# Proteome of mouse Ba/F3 cells carrying two FLT3-ITD variants during quizartinib treatment (rows 1–124 of 249)

Ba/F3 is a mouse pro-B cell line that normally needs IL-3 to grow but can be made dependent on an introduced oncogenic kinase. Here the cells stably express FLT3 with an internal tandem duplication either in the juxtamembrane domain (JMD) or in the first tyrosine kinase domain (TKD), a placement linked to poorer response to FLT3 inhibitors in acute myeloid leukemia. Each line was left untreated or exposed to 20 nM quizartinib, a selective FLT3 inhibitor, for 1.5 or 24 hours. In this system, JMD cells are the more inhibitor-sensitive of the two.

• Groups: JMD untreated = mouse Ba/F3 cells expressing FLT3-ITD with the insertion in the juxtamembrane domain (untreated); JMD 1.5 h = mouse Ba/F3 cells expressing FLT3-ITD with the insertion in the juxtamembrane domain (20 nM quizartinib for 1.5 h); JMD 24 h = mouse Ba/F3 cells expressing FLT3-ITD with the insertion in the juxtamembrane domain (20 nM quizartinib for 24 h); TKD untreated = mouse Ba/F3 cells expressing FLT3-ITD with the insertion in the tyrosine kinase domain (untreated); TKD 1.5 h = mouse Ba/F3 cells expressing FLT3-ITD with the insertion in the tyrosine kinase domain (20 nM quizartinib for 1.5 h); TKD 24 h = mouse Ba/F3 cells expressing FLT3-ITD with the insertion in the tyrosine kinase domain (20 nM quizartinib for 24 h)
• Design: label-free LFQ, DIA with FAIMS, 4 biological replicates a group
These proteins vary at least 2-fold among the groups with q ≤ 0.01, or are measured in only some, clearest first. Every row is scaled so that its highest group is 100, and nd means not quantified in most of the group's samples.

Kpna2 (Importin subunit alpha-1): JMD untreated = 100, JMD 1.5 h = 71, JMD 24 h = 4, TKD untreated = 77, TKD 1.5 h = 78, TKD 24 h = 9; Scd2 (Stearoyl-CoA desaturase 2): JMD untreated = 100, JMD 1.5 h = 65, JMD 24 h = 10, TKD untreated = 86, TKD 1.5 h = 72, TKD 24 h = 9; Igfbp4 (Insulin-like growth factor-binding protein 4): JMD untreated = 81, JMD 1.5 h = 71, JMD 24 h = 10, TKD untreated = 100, TKD 1.5 h = 59, TKD 24 h = 12; Tpx2 (Targeting protein for Xklp2): JMD untreated = 100, JMD 1.5 h = 100, JMD 24 h = 10, TKD untreated = 75, TKD 1.5 h = 78, TKD 24 h = 26; Rrm2 (Ribonucleoside-diphosphate reductase subunit M2): JMD untreated = 100, JMD 1.5 h = 87, JMD 24 h = nd, TKD untreated = 98, TKD 1.5 h = 82, TKD 24 h = 10; Hmgcs1 (Hydroxymethylglutaryl-CoA synthase, cytoplasmic): JMD untreated = 100, JMD 1.5 h = 94, JMD 24 h = 15, TKD untreated = 100, TKD 1.5 h = 92, TKD 24 h = 21; Lgals3 (Galectin-3): JMD untreated = 80, JMD 1.5 h = 84, JMD 24 h = 100, TKD untreated = nd, TKD 1.5 h = 12, TKD 24 h = 13; Anln (Anillin): JMD untreated = 85, JMD 1.5 h = 100, JMD 24 h = 16, TKD untreated = 87, TKD 1.5 h = 83, TKD 24 h = 25; Syne1 (Nesprin-1): JMD untreated = 11, JMD 1.5 h = 11, JMD 24 h = 40, TKD untreated = 36, TKD 1.5 h = 39, TKD 24 h = 100; Fads2 (Acyl-CoA 6-desaturase): JMD untreated = 97, JMD 1.5 h = 100, JMD 24 h = 29, TKD untreated = 87, TKD 1.5 h = 85, TKD 24 h = 17; Uhrf1 (E3 ubiquitin-protein ligase UHRF1): JMD untreated = 100, JMD 1.5 h = 58, JMD 24 h = 12, TKD untreated = 96, TKD 1.5 h = 70, TKD 24 h = 21; Kif20b (Kinesin-like protein KIF20B): JMD untreated = 100, JMD 1.5 h = 80, JMD 24 h = nd, TKD untreated = 89, TKD 1.5 h = 80, TKD 24 h = 17; Ngp (Neutrophilic granule protein): JMD untreated = 8, JMD 1.5 h = 17, JMD 24 h = 32, TKD untreated = 43, TKD 1.5 h = 67, TKD 24 h = 100; Pdcd4 (Programmed cell death protein 4): JMD untreated = 21, JMD 1.5 h = 37, JMD 24 h = 91, TKD untreated = 24, TKD 1.5 h = 33, TKD 24 h = 100; Alas1 (5-aminolevulinate synthase, non-specific, mitochondrial): JMD untreated = 81, JMD 1.5 h = 18, JMD 24 h = nd, TKD untreated = 100, TKD 1.5 h = 15, TKD 24 h = 9; Spp1 (Osteopontin): JMD untreated = 94, JMD 1.5 h = 73, JMD 24 h = nd, TKD untreated = 100, TKD 1.5 h = 70, TKD 24 h = 6; Kif15 (Kinesin-like protein KIF15): JMD untreated = 67, JMD 1.5 h = 64, JMD 24 h = 24, TKD untreated = 100, TKD 1.5 h = 99, TKD 24 h = 55; Epx (Eosinophil peroxidase): JMD untreated = 17, JMD 1.5 h = 26, JMD 24 h = 14, TKD untreated = 75, TKD 1.5 h = 99, TKD 24 h = 100; Eif1ad (Probable RNA-binding protein EIF1AD): JMD untreated = 100, JMD 1.5 h = 62, JMD 24 h = 24, TKD untreated = 92, TKD 1.5 h = 79, TKD 24 h = 34; Chek1 (Serine/threonine-protein kinase Chk1): JMD untreated = 100, JMD 1.5 h = 67, JMD 24 h = 27, TKD untreated = 80, TKD 1.5 h = 84, TKD 24 h = 34; Aurkb (Aurora kinase B): JMD untreated = 98, JMD 1.5 h = 100, JMD 24 h = 36, TKD untreated = 91, TKD 1.5 h = 87, TKD 24 h = 38; Cdk4 (Cyclin-dependent kinase 4): JMD untreated = 100, JMD 1.5 h = 77, JMD 24 h = 28, TKD untreated = 87, TKD 1.5 h = 77, TKD 24 h = 31; Mpo (Myeloperoxidase): JMD untreated = 15, JMD 1.5 h = nd, JMD 24 h = nd, TKD untreated = 60, TKD 1.5 h = 70, TKD 24 h = 100; Abhd4 ((Lyso)-N-acylphosphatidylethanolamine lipase): JMD untreated = 28, JMD 1.5 h = 41, JMD 24 h = 100, TKD untreated = 33, TKD 1.5 h = 41, TKD 24 h = 84; Emilin2 (EMILIN-2): JMD untreated = 91, JMD 1.5 h = 100, JMD 24 h = 33, TKD untreated = 96, TKD 1.5 h = 90, TKD 24 h = 36; Itga4 (Integrin alpha-4): JMD untreated = 31, JMD 1.5 h = 37, JMD 24 h = 72, TKD untreated = 48, TKD 1.5 h = 58, TKD 24 h = 100; Dohh (Deoxyhypusine hydroxylase): JMD untreated = 100, JMD 1.5 h = 40, JMD 24 h = 27, TKD untreated = 91, TKD 1.5 h = 48, TKD 24 h = 39.
Inpp5d (Phosphatidylinositol 3,4,5-trisphosphate 5-phosphatase 1): JMD untreated = 39, JMD 1.5 h = 41, JMD 24 h = 91, TKD untreated = 40, TKD 1.5 h = 44, TKD 24 h = 100; Kif11 (Kinesin-like protein KIF11): JMD untreated = 100, JMD 1.5 h = 95, JMD 24 h = 24, TKD untreated = 96, TKD 1.5 h = 87, TKD 24 h = 42; Pcm1 (Pericentriolar material 1 protein): JMD untreated = 87, JMD 1.5 h = 77, JMD 24 h = 20, TKD untreated = 100, TKD 1.5 h = 69, TKD 24 h = 44; Far1 (Fatty acyl-CoA reductase 1): JMD untreated = 99, JMD 1.5 h = 84, JMD 24 h = 22, TKD untreated = 77, TKD 1.5 h = 100, TKD 24 h = 32; Kdm5b (Lysine-specific demethylase 5B): JMD untreated = 72, JMD 1.5 h = 20, JMD 24 h = 36, TKD untreated = 100, TKD 1.5 h = 30, TKD 24 h = 42; Larp4 (La-related protein 4): JMD untreated = 100, JMD 1.5 h = 74, JMD 24 h = 33, TKD untreated = 81, TKD 1.5 h = 77, TKD 24 h = 42; Top2a (DNA topoisomerase 2-alpha): JMD untreated = 95, JMD 1.5 h = 100, JMD 24 h = 31, TKD untreated = 91, TKD 1.5 h = 95, TKD 24 h = 33; Ltv1 (Protein LTV1 homolog): JMD untreated = 100, JMD 1.5 h = 69, JMD 24 h = 33, TKD untreated = 99, TKD 1.5 h = 84, TKD 24 h = 29; Diaph3 (Protein diaphanous homolog 3): JMD untreated = 86, JMD 1.5 h = 95, JMD 24 h = 28, TKD untreated = 95, TKD 1.5 h = 100, TKD 24 h = 28; Espl1 (Separin): JMD untreated = 87, JMD 1.5 h = 100, JMD 24 h = 27, TKD untreated = 71, TKD 1.5 h = 81, TKD 24 h = 28; Anxa1 (Annexin A1): JMD untreated = 23, JMD 1.5 h = 19, JMD 24 h = 37, TKD untreated = 62, TKD 1.5 h = 54, TKD 24 h = 100; Plin2 (Perilipin-2): JMD untreated = 34, JMD 1.5 h = 47, JMD 24 h = 98, TKD untreated = 38, TKD 1.5 h = 50, TKD 24 h = 100; Rrp1 (Ribosomal RNA processing protein 1 homolog A): JMD untreated = 100, JMD 1.5 h = 63, JMD 24 h = 40, TKD untreated = 97, TKD 1.5 h = 70, TKD 24 h = 24; Cfp (Properdin): JMD untreated = 100, JMD 1.5 h = 71, JMD 24 h = 18, TKD untreated = 49, TKD 1.5 h = 40, TKD 24 h = nd; Hells (Lymphocyte-specific helicase): JMD untreated = 96, JMD 1.5 h = 88, JMD 24 h = 32, TKD untreated = 100, TKD 1.5 h = 83, TKD 24 h = 43; Csde1 (Cold shock domain-containing protein E1): JMD untreated = 100, JMD 1.5 h = 93, JMD 24 h = 42, TKD untreated = 95, TKD 1.5 h = 88, TKD 24 h = 44; Kif22 (Kinesin-like protein KIF22): JMD untreated = 100, JMD 1.5 h = 91, JMD 24 h = 28, TKD untreated = 95, TKD 1.5 h = 85, TKD 24 h = 35; Ankrd52 (Serine/threonine-protein phosphatase 6 regulatory ankyrin repeat subunit C): JMD untreated = 95, JMD 1.5 h = 65, JMD 24 h = 23, TKD untreated = 100, TKD 1.5 h = 88, TKD 24 h = 31; Ube2s (Ubiquitin-conjugating enzyme E2 S): JMD untreated = 86, JMD 1.5 h = nd, JMD 24 h = 18, TKD untreated = 100, TKD 1.5 h = 87, TKD 24 h = nd; Acaca (Acetyl-CoA carboxylase 1): JMD untreated = 97, JMD 1.5 h = 93, JMD 24 h = 47, TKD untreated = 100, TKD 1.5 h = 94, TKD 24 h = 52; Ncor2 (Nuclear receptor corepressor 2): JMD untreated = 92, JMD 1.5 h = 90, JMD 24 h = 21, TKD untreated = 100, TKD 1.5 h = 86, TKD 24 h = 57; Ckap5 (Cytoskeleton-associated protein 5): JMD untreated = 100, JMD 1.5 h = 100, JMD 24 h = 45, TKD untreated = 89, TKD 1.5 h = 93, TKD 24 h = 53; Anxa3 (Annexin A3): JMD untreated = 31, JMD 1.5 h = 32, JMD 24 h = 33, TKD untreated = 98, TKD 1.5 h = 90, TKD 24 h = 100; Sdf4 (45 kDa calcium-binding protein): JMD untreated = 100, JMD 1.5 h = 46, JMD 24 h = nd, TKD untreated = 81, TKD 1.5 h = 33, TKD 24 h = 23; Cit (Citron Rho-interacting kinase): JMD untreated = 85, JMD 1.5 h = 78, JMD 24 h = 36, TKD untreated = 85, TKD 1.5 h = 100, TKD 24 h = 32; Dut (Deoxyuridine 5'-triphosphate nucleotidohydrolase): JMD untreated = 92, JMD 1.5 h = 70, JMD 24 h = 33, TKD untreated = 100, TKD 1.5 h = 83, TKD 24 h = 30; Cyp51a1 (Lanosterol 14-alpha demethylase): JMD untreated = 91, JMD 1.5 h = 84, JMD 24 h = 40, TKD untreated = 100, TKD 1.5 h = 71, TKD 24 h = 47.
Ccna2 (Cyclin-A2): JMD untreated = 100, JMD 1.5 h = 90, JMD 24 h = 27, TKD untreated = 74, TKD 1.5 h = 84, TKD 24 h = 32; Zfp36l2 (mRNA decay activator protein ZFP36L2): JMD untreated = 91, JMD 1.5 h = 74, JMD 24 h = 33, TKD untreated = 100, TKD 1.5 h = 70, TKD 24 h = 38; Rnf10 (E3 ubiquitin-protein ligase RNF10): JMD untreated = 100, JMD 1.5 h = 75, JMD 24 h = 28, TKD untreated = 75, TKD 1.5 h = 72, TKD 24 h = 36; Arsb (Arylsulfatase B): JMD untreated = 21, JMD 1.5 h = 25, JMD 24 h = 45, TKD untreated = 58, TKD 1.5 h = 57, TKD 24 h = 100; Vrk3 (Serine/threonine-protein kinase VRK3): JMD untreated = 43, JMD 1.5 h = 52, JMD 24 h = 94, TKD untreated = 51, TKD 1.5 h = 65, TKD 24 h = 100; Incenp (Inner centromere protein): JMD untreated = 82, JMD 1.5 h = 100, JMD 24 h = 30, TKD untreated = 87, TKD 1.5 h = 89, TKD 24 h = 42; Cstdc5 (Cystatin domain containing 5): JMD untreated = 35, JMD 1.5 h = 19, JMD 24 h = 15, TKD untreated = 100, TKD 1.5 h = 76, TKD 24 h = 54; Ube2c (Ubiquitin-conjugating enzyme E2 C): JMD untreated = 89, JMD 1.5 h = 61, JMD 24 h = 30, TKD untreated = 100, TKD 1.5 h = 71, TKD 24 h = 41; Fcgr2 (Low affinity immunoglobulin gamma Fc region receptor II): JMD untreated = 30, JMD 1.5 h = 30, JMD 24 h = 64, TKD untreated = 91, TKD 1.5 h = 97, TKD 24 h = 100; Ect2 (Protein ECT2): JMD untreated = 77, JMD 1.5 h = 100, JMD 24 h = 34, TKD untreated = 74, TKD 1.5 h = 72, TKD 24 h = 32; Rnf181 (E3 ubiquitin-protein ligase RNF181): JMD untreated = 100, JMD 1.5 h = 87, JMD 24 h = 30, TKD untreated = 99, TKD 1.5 h = 80, TKD 24 h = 48; Dnajc15 (DnaJ homolog subfamily C member 15): JMD untreated = 100, JMD 1.5 h = 57, JMD 24 h = nd, TKD untreated = 100, TKD 1.5 h = 57, TKD 24 h = 25; Atad2 (ATPase family AAA domain-containing protein 2): JMD untreated = 99, JMD 1.5 h = 90, JMD 24 h = 42, TKD untreated = 100, TKD 1.5 h = 93, TKD 24 h = 59; Acad10 (Acyl-CoA dehydrogenase family member 10): JMD untreated = 33, JMD 1.5 h = 42, JMD 24 h = 90, TKD untreated = 46, TKD 1.5 h = 60, TKD 24 h = 100; Stk17b (Serine/threonine-protein kinase 17B): JMD untreated = 100, JMD 1.5 h = 81, JMD 24 h = 29, TKD untreated = 76, TKD 1.5 h = 74, TKD 24 h = 33; Iap (IgE-binding protein): JMD untreated = 38, JMD 1.5 h = 31, JMD 24 h = 100, TKD untreated = 42, TKD 1.5 h = 45, TKD 24 h = 90; Ddx56 (Probable ATP-dependent RNA helicase DDX56): JMD untreated = 100, JMD 1.5 h = 65, JMD 24 h = 41, TKD untreated = 82, TKD 1.5 h = 67, TKD 24 h = 25; Gnpda1 (Glucosamine-6-phosphate deaminase 1): JMD untreated = 33, JMD 1.5 h = 44, JMD 24 h = 85, TKD untreated = 46, TKD 1.5 h = 50, TKD 24 h = 100; S100a9 (Protein S100-A9): JMD untreated = 38, JMD 1.5 h = 24, JMD 24 h = 39, TKD untreated = 82, TKD 1.5 h = 55, TKD 24 h = 100; Iqgap2 (Ras GTPase-activating-like protein IQGAP2): JMD untreated = 47, JMD 1.5 h = 52, JMD 24 h = 81, TKD untreated = 56, TKD 1.5 h = 68, TKD 24 h = 100; Pomp (Proteasome maturation protein): JMD untreated = 83, JMD 1.5 h = 72, JMD 24 h = 30, TKD untreated = 93, TKD 1.5 h = 100, TKD 24 h = 46; Rrm1 (Ribonucleoside-diphosphate reductase large subunit): JMD untreated = 97, JMD 1.5 h = 90, JMD 24 h = 36, TKD untreated = 100, TKD 1.5 h = 90, TKD 24 h = 53; Zbtb16 (Zinc finger and BTB domain containing 16): JMD untreated = 43, JMD 1.5 h = 53, JMD 24 h = 72, TKD untreated = 48, TKD 1.5 h = 55, TKD 24 h = 100; Cyp11a1 (Cholesterol side-chain cleavage enzyme, mitochondrial): JMD untreated = 30, JMD 1.5 h = 34, JMD 24 h = 100, TKD untreated = 38, TKD 1.5 h = 50, TKD 24 h = 78; Lsm14b (Protein LSM14 homolog B): JMD untreated = 89, JMD 1.5 h = 100, JMD 24 h = 46, TKD untreated = 95, TKD 1.5 h = 95, TKD 24 h = 64; Tfrc (Transferrin receptor protein 1): JMD untreated = 93, JMD 1.5 h = 64, JMD 24 h = 38, TKD untreated = 100, TKD 1.5 h = 81, TKD 24 h = 71; Fpgs (Folylpolyglutamate synthase, mitochondrial): JMD untreated = 100, JMD 1.5 h = 77, JMD 24 h = 38, TKD untreated = 94, TKD 1.5 h = 73, TKD 24 h = 38.
Nadk2 (NAD kinase 2, mitochondrial): JMD untreated = 43, JMD 1.5 h = 56, JMD 24 h = 82, TKD untreated = 49, TKD 1.5 h = 58, TKD 24 h = 100; Gzmb (Granzyme B(G,H)): JMD untreated = 56, JMD 1.5 h = 51, JMD 24 h = 100, TKD untreated = 37, TKD 1.5 h = 27, TKD 24 h = 29; Plk1 (Serine/threonine-protein kinase PLK1): JMD untreated = 98, JMD 1.5 h = 100, JMD 24 h = 24, TKD untreated = 91, TKD 1.5 h = 92, TKD 24 h = 32; Txndc9 (Thioredoxin domain-containing protein 9): JMD untreated = 100, JMD 1.5 h = 67, JMD 24 h = 38, TKD untreated = 85, TKD 1.5 h = 97, TKD 24 h = 40; Rhox5 (Homeobox protein Rhox5): JMD untreated = 86, JMD 1.5 h = 100, JMD 24 h = 41, TKD untreated = 93, TKD 1.5 h = 86, TKD 24 h = 47; Tmt1a (Methyltransferase like 7A1): JMD untreated = 23, JMD 1.5 h = 45, JMD 24 h = 100, TKD untreated = 69, TKD 1.5 h = 72, TKD 24 h = 84; Dhx33 (ATP-dependent RNA helicase DHX33): JMD untreated = 100, JMD 1.5 h = 91, JMD 24 h = 44, TKD untreated = 81, TKD 1.5 h = 78, TKD 24 h = 42; Dna2 (DNA replication ATP-dependent helicase/nuclease DNA2): JMD untreated = 97, JMD 1.5 h = 61, JMD 24 h = nd, TKD untreated = 100, TKD 1.5 h = 75, TKD 24 h = 34; Pbk (Lymphokine-activated killer T-cell-originated protein kinase): JMD untreated = 91, JMD 1.5 h = 100, JMD 24 h = 42, TKD untreated = 96, TKD 1.5 h = 79, TKD 24 h = 45; Dnmt1 (DNA (cytosine-5)-methyltransferase 1): JMD untreated = 97, JMD 1.5 h = 96, JMD 24 h = 48, TKD untreated = 100, TKD 1.5 h = 96, TKD 24 h = 66; Hip1 (Huntingtin-interacting protein 1): JMD untreated = 100, JMD 1.5 h = 71, JMD 24 h = 30, TKD untreated = 70, TKD 1.5 h = 57, TKD 24 h = 37; Topbp1 (DNA topoisomerase 2-binding protein 1): JMD untreated = 94, JMD 1.5 h = 94, JMD 24 h = 48, TKD untreated = 100, TKD 1.5 h = 93, TKD 24 h = 61; Niban1 (Protein Niban 1): JMD untreated = 29, JMD 1.5 h = 39, JMD 24 h = 54, TKD untreated = 60, TKD 1.5 h = 66, TKD 24 h = 100; Clip1 (CAP-Gly domain-containing linker protein 1): JMD untreated = 100, JMD 1.5 h = 94, JMD 24 h = 48, TKD untreated = 97, TKD 1.5 h = 93, TKD 24 h = 61; Rab32 (Ras-related protein Rab-32): JMD untreated = 36, JMD 1.5 h = 45, JMD 24 h = 94, TKD untreated = 73, TKD 1.5 h = 63, TKD 24 h = 100; Caprin1 (Caprin-1): JMD untreated = 100, JMD 1.5 h = 79, JMD 24 h = 40, TKD untreated = 88, TKD 1.5 h = 79, TKD 24 h = 45; Gpx1 (Glutathione peroxidase 1): JMD untreated = 40, JMD 1.5 h = 44, JMD 24 h = 100, TKD untreated = 52, TKD 1.5 h = 47, TKD 24 h = 100; Cebpe (CCAAT/enhancer-binding protein epsilon): JMD untreated = 40, JMD 1.5 h = 46, JMD 24 h = 70, TKD untreated = 38, TKD 1.5 h = 99, TKD 24 h = 100; Acss2 (Acetyl-coenzyme A synthetase, cytoplasmic): JMD untreated = 41, JMD 1.5 h = 57, JMD 24 h = 91, TKD untreated = 58, TKD 1.5 h = 65, TKD 24 h = 100; Hexb (Beta-hexosaminidase subunit beta): JMD untreated = 40, JMD 1.5 h = 49, JMD 24 h = 98, TKD untreated = 46, TKD 1.5 h = 53, TKD 24 h = 100; Metap2 (Methionine aminopeptidase 2): JMD untreated = 98, JMD 1.5 h = 100, JMD 24 h = 49, TKD untreated = 99, TKD 1.5 h = 91, TKD 24 h = 53; Rdh12 (Retinol dehydrogenase 12): JMD untreated = 40, JMD 1.5 h = 53, JMD 24 h = 100, TKD untreated = 60, TKD 1.5 h = 72, TKD 24 h = 100; Cluh (Clustered mitochondria protein homolog): JMD untreated = 100, JMD 1.5 h = 83, JMD 24 h = 43, TKD untreated = 96, TKD 1.5 h = 95, TKD 24 h = 56; Birc5 (Baculoviral IAP repeat-containing protein 5): JMD untreated = 80, JMD 1.5 h = 100, JMD 24 h = 37, TKD untreated = 76, TKD 1.5 h = 63, TKD 24 h = 44; Runx3 (Runt-related transcription factor 3): JMD untreated = 100, JMD 1.5 h = 79, JMD 24 h = 62, TKD untreated = 60, TKD 1.5 h = 50, TKD 24 h = 45; Pole (DNA polymerase epsilon catalytic subunit A): JMD untreated = 99, JMD 1.5 h = 73, JMD 24 h = 38, TKD untreated = 92, TKD 1.5 h = 100, TKD 24 h = 36; Cpt1a (Carnitine O-palmitoyltransferase 1, liver isoform): JMD untreated = 35, JMD 1.5 h = 49, JMD 24 h = 100, TKD untreated = 48, TKD 1.5 h = 48, TKD 24 h = 99.
Kntc1 (Kinetochore-associated protein 1): JMD untreated = 91, JMD 1.5 h = 88, JMD 24 h = 28, TKD untreated = 100, TKD 1.5 h = 95, TKD 24 h = 73; Aldh6a1 (Methylmalonate-semialdehyde/malonate-semialdehyde dehydrogenase [acylating], mitochondrial): JMD untreated = 46, JMD 1.5 h = 59, JMD 24 h = 100, TKD untreated = 49, TKD 1.5 h = 65, TKD 24 h = 98; Ddx24 (ATP-dependent RNA helicase DDX24): JMD untreated = 100, JMD 1.5 h = 67, JMD 24 h = 44, TKD untreated = 89, TKD 1.5 h = 71, TKD 24 h = 39; Dnaja1 (DnaJ homolog subfamily A member 1): JMD untreated = 90, JMD 1.5 h = 90, JMD 24 h = 49, TKD untreated = 94, TKD 1.5 h = 100, TKD 24 h = 50; Dguok (Deoxyguanosine kinase, mitochondrial): JMD untreated = 42, JMD 1.5 h = 68, JMD 24 h = 100, TKD untreated = 37, TKD 1.5 h = 58, TKD 24 h = 71; Agl (Glycogen debranching enzyme): JMD untreated = 85, JMD 1.5 h = 100, JMD 24 h = 42, TKD untreated = 79, TKD 1.5 h = 93, TKD 24 h = 51; Serf2 (Small EDRK-rich factor 2): JMD untreated = 92, JMD 1.5 h = 83, JMD 24 h = nd, TKD untreated = 80, TKD 1.5 h = 100, TKD 24 h = 37; Eif4g1 (Eukaryotic translation initiation factor 4 gamma 1): JMD untreated = 97, JMD 1.5 h = 89, JMD 24 h = 50, TKD untreated = 100, TKD 1.5 h = 79, TKD 24 h = 48; Ankrd44 (Serine/threonine-protein phosphatase 6 regulatory ankyrin repeat subunit B): JMD untreated = 48, JMD 1.5 h = 62, JMD 24 h = 82, TKD untreated = 65, TKD 1.5 h = 81, TKD 24 h = 100; Dhps (Deoxyhypusine synthase): JMD untreated = 88, JMD 1.5 h = 72, JMD 24 h = 39, TKD untreated = 100, TKD 1.5 h = 73, TKD 24 h = 60; Bak1 (Bcl-2 homologous antagonist/killer): JMD untreated = 48, JMD 1.5 h = 66, JMD 24 h = 100, TKD untreated = 40, TKD 1.5 h = 63, TKD 24 h = nd; Mcrip2 (MAPK regulated corepressor interacting protein 2): JMD untreated = 100, JMD 1.5 h = 88, JMD 24 h = 35, TKD untreated = 93, TKD 1.5 h = 79, TKD 24 h = nd; Msmo1 (Methylsterol monooxygenase 1): JMD untreated = 77, JMD 1.5 h = 100, JMD 24 h = 43, TKD untreated = 57, TKD 1.5 h = 61, TKD 24 h = 32; Cdkn1b (Cyclin-dependent kinase inhibitor 1B): JMD untreated = 38, JMD 1.5 h = 40, JMD 24 h = 96, TKD untreated = 43, TKD 1.5 h = 37, TKD 24 h = 100; Ccnb2 (G2/mitotic-specific cyclin-B2): JMD untreated = 100, JMD 1.5 h = 86, JMD 24 h = 36, TKD untreated = 82, TKD 1.5 h = 79, TKD 24 h = 40; Ppm1h (Protein phosphatase 1H): JMD untreated = 41, JMD 1.5 h = 44, JMD 24 h = 84, TKD untreated = 41, TKD 1.5 h = 62, TKD 24 h = 100.

Proteins of DNA replication and mitosis (Kpna2, Tpx2, Rrm2, Anln, Aurkb, Kif11, Chek1, Uhrf1) and of sterol and fatty-acid synthesis (Hmgcs1, Scd2, Fads2) fall sharply after 24 hours of drug in both lines, fitting a halt in proliferation. Granule proteins such as myeloperoxidase, eosinophil peroxidase and Ngp are higher in the TKD line, whereas galectin-3 is not detected in untreated TKD cells and stays low in treated TKD cells. The two lines are separately derived stable transfectants, so differences between them may partly reflect clonal variation rather than the ITD position alone.